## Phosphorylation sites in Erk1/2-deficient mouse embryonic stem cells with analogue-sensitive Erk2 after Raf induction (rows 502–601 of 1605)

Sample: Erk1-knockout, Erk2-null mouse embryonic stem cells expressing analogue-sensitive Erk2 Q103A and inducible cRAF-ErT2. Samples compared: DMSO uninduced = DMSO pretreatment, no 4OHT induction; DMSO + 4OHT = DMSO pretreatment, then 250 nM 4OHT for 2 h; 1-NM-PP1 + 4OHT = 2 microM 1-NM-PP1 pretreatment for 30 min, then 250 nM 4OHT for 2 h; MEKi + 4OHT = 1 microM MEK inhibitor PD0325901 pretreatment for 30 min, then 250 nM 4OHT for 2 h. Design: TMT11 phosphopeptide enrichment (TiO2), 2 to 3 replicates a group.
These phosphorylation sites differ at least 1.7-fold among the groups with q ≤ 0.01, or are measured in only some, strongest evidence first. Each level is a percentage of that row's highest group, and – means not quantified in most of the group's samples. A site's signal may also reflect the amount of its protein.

Gene	Residue	Accession	Name	DMSO uninduced	DMSO + 4OHT	1-NM-PP1 + 4OHT	MEKi + 4OHT
Pdlim5	S228	Q8CI51	PDZ and LIM domain protein 5	55	100	35	25
Cmtr1	S30	Q9DBC3	Cap-specific mRNA (nucleoside-2'-O-)-methyltransferase 1	41	100	50	40
Dmtn	S11	Q9WV69	Dematin	49	100	40	26
Svil	S419	Q8K4L3	Supervillin	37	100	52	44
Tbc1d10b	S129 and/or T140	Q8BHL3	TBC1 domain family member 10B	43	30	43	100
Gpatch8	T921	A2A6A1	G patch domain-containing protein 8	100	89	53	19
Add3	S402	Q9QYB5	Gamma-adducin	39	100	46	43
RRAD	S210	P55042	GTP-binding protein RAD	53	100	92	28
Dcp1a	S545	Q91YD3	mRNA-decapping enzyme 1A	53	34	58	100
Tex2	S269	Q6ZPJ0	Testis-expressed protein 2	40	100	56	47
Lrrfip1	S302	Q3UZ39	Leucine-rich repeat flightless-interacting protein 1	38	100	47	46
Rbmxl2	S329	Q9DAE2		100	52	38	25
Ncapd2	T1319	Q8K2Z4	Condensin complex subunit 1	46	100	73	43
Ddx17	S520	Q501J6	Probable ATP-dependent RNA helicase DDX17	72	100	35	23
Lima1	T597	Q9ERG0	LIM domain and actin-binding protein 1	35	100	33	26
Marcks	S138	P26645	Myristoylated alanine-rich C-kinase substrate	41	100	55	39
Slu7	S512	Q8BHJ9	Pre-mRNA-splicing factor SLU7	100	25	34	28
Flna	T1750	Q8BTM8	Filamin-A	44	100	51	32
Phf20	S332	Q8BLG0	PHD finger protein 20	37	100	32	28
Plcg1	S1248	Q62077	1-phosphatidylinositol 4,5-bisphosphate phosphodiesterase gamma-1	43	100	37	30
Tbc1d14	S92	Q8CGA2	TBC1 domain family member 14	33	100	45	22
Zdhhc5	S593	Q8VDZ4	Palmitoyltransferase ZDHHC5	78	33	70	100
Tacc1	S284	Q6Y685	Transforming acidic coiled-coil-containing protein 1	20	100	45	26
EMC4	S36	Q5J8M3	ER membrane protein complex subunit 4	47	100	40	27
Rbmx2	S220 and/or S223	Q8R0F5	RNA-binding motif protein, X-linked 2	93	100	50	28
Wwc1	S525	Q5SXA9	Protein KIBRA	60	100	47	26
Fhip1b	S510	Q3U2I3	FHF complex subunit HOOK-interacting protein 1B	38	84	87	100
Srrm2	S476	Q8BTI8	Serine/arginine repetitive matrix protein 2	100	77	63	23
Mtmr7	S595	Q9Z2C9	Phosphatidylinositol-3-phosphate phosphatase MTMR7	63	100	80	33
Txlng	S79	Q8BHN1	Gamma-taxilin	37	100	48	41
Garre1	S945	Q8C5X1	Granule associated Rac and RHOG effector 1	42	100	51	43
Cdv3	S95	Q4VAA2	Protein CDV3	63	100	35	32
Gtse1	S68	Q8R080	G2 and S phase-expressed protein 1	37	100	45	39
Dync2li1	S22	Q8K0T2	Cytoplasmic dynein 2 light intermediate chain 1	43	100	38	30
Gabpa	S299	Q00422	GA-binding protein alpha chain	57	100	39	36
Fam91a1	S671	Q3UVG3	Protein FAM91A1	44	100	87	23
Cgn	S208	P59242	Cingulin	100	54	43	27
Dnmt3b	S167	O88509	DNA (cytosine-5)-methyltransferase 3B	39	100	42	28
Q8K2W9	S114	Q8K2W9	Uncharacterized protein C14orf93 homolog	100	63	46	27
Bcar3	S312	Q9QZK2	Breast cancer anti-estrogen resistance protein 3 homolog	68	34	75	100
Camsap3	S555	Q80VC9	Calmodulin-regulated spectrin-associated protein 3	44	100	43	35
Ranbp3	S58	Q9CT10	Ran-binding protein 3	70	100	49	28
Ncbp1	S22	Q3UYV9	Nuclear cap-binding protein subunit 1	32	100	52	27
Tpr	T2135	F6ZDS4	Nucleoprotein TPR	48	100	64	30
Lima1	S602	Q9ERG0	LIM domain and actin-binding protein 1	46	100	43	28
Ptpn21	S675	Q62136	Tyrosine-protein phosphatase non-receptor type 21	26	24	37	100
Tmem131	S1857	O70472	Transmembrane protein 131	37	100	43	42
Atrx	S1135	Q61687	Transcriptional regulator ATRX	100	63	29	21
Cdc25a	S287	P48964	M-phase inducer phosphatase 1	70	29	76	100
Golga4	T39	Q91VW5	Golgin subfamily A member 4	27	100	45	34
Nolc1	S437	E9Q5C9	Nucleolar and coiled-body phosphoprotein 1	100	75	41	24
Map1b	S343	P14873	Microtubule-associated protein 1B	40	100	64	46
Dmtn	S159	Q9WV69	Dematin	33	100	32	26
Ranbp2	T2329	Q9ERU9	E3 SUMO-protein ligase RanBP2	100	35	70	87
EIF3D	S161	O15371	Eukaryotic translation initiation factor 3 subunit D	100	56	45	24
Plekhg3	S1129	Q4VAC9	Pleckstrin homology domain-containing family G member 3	61	100	62	29
Enah	T732	Q03173	Protein enabled homolog	29	62	73	100
Hps5	S662	P59438	BLOC-2 complex member HPS5	38	100	55	41
Snrnp48	S204	Q9D361	U11/U12 small nuclear ribonucleoprotein 48 kDa protein	100	68	48	26
Tulp3	S167	O88413	Tubby-related protein 3	41	100	34	21
Picalm	S311	Q7M6Y3	Phosphatidylinositol-binding clathrin assembly protein	100	34	50	60
Dock6	S1223	Q8VDR9	Dedicator of cytokinesis protein 6	41	100	57	39
Dst	S2241	Q91ZU6	Dystonin	43	100	44	37
Deptor	T234	Q570Y9	DEP domain-containing mTOR-interacting protein	47	40	81	100
Usp15	T226	Q8R5H1	Ubiquitin carboxyl-terminal hydrolase 15	36	100	45	43
Cdca2	S206	Q14B71	Cell division cycle-associated protein 2	43	100	54	31
Ppp1r18	S224	Q8BQ30	Phostensin	31	100	43	38
Map1b	S1247	P14873	Microtubule-associated protein 1B	31	21	33	100
HNRNPH1/HNRNPH2	S104	P31943	Heterogeneous nuclear ribonucleoprotein H	38	100	30	31
Fgd1	S821	P52734	FYVE, RhoGEF and PH domain-containing protein 1	38	84	87	100
SRGAP3	S858	O43295	SLIT-ROBO Rho GTPase-activating protein 3	47	100	67	28
Tbc1d5	S578	Q80XQ2	TBC1 domain family member 5	27	100	37	37
Dusp6	S351	Q9DBB1	Dual specificity protein phosphatase 6	41	77	100	45
Tnrc6a	S1804	Q3UHK8	Trinucleotide repeat-containing gene 6A protein	40	100	39	29
N4bp2	S1051	F8VQG7	NEDD4-binding protein 2-like 2	34	100	43	35
Birc6	S584	O88738	Dual E2 ubiquitin-conjugating enzyme/E3 ubiquitin-protein ligase BIRC6	38	100	44	41
Eml3	S178	Q8VC03	Echinoderm microtubule-associated protein-like 3	24	66	76	100
Mybbp1a	S1308	Q7TPV4	Myb-binding protein 1A	38	80	83	100
Vps35	S7	Q9EQH3	Vacuolar protein sorting-associated protein 35	56	100	37	26
Nhsl3	S952	A2A7S8	NHS-like protein 3	44	100	49	37
Srrm1	S418	Q52KI8	Serine/arginine repetitive matrix protein 1	27	100	89	95
Znf148	S412	Q61624	Zinc finger protein 148	43	100	54	53
Topors	S768	Q80Z37	E3 ubiquitin-protein ligase Topors	100	75	59	28
LARP1	T788	Q6PKG0	La-related protein 1	55	100	49	43
Tpi1	S80	P17751	Triosephosphate isomerase	35	100	45	54
Scrib	S821	Q80U72	Protein scribble homolog	38	100	50	35
Nup35	T48	Q8R4R6	Nucleoporin NUP35	41	100	48	42
Psme4	S1746	Q5SSW2	Proteasome activator complex subunit 4	25	100	43	26
MTSS1	S322	O43312	Protein MTSS 1	45	100	46	37
Ubap2l	S513	Q80X50	Ubiquitin-associated protein 2-like	35	100	28	24
Tacc2	S519	Q9JJG0	Transforming acidic coiled-coil-containing protein 2	44	100	66	38
Pitrm1	S964	Q8K411	Presequence protease, mitochondrial	25	100	44	43
Tut4	S176	B2RX14	Terminal uridylyltransferase 4	35	100	58	42
Akap13	S345	E9Q394	A-kinase anchor protein 13	100	81	40	25
Srrm1	T414	Q52KI8	Serine/arginine repetitive matrix protein 1	34	99	98	100
Spen	S1293	Q62504	Msx2-interacting protein	48	100	47	33
Arfgap1	S368	Q9EPJ9	ADP-ribosylation factor GTPase-activating protein 1	71	35	59	100
CLASP2	S1029	O75122	CLIP-associating protein 2	40	100	56	47
Cic	S2275	Q924A2	Protein capicua homolog	66	99	100	39
Prag1	S720	Q571I4	Inactive tyrosine-protein kinase PRAG1	53	100	61	41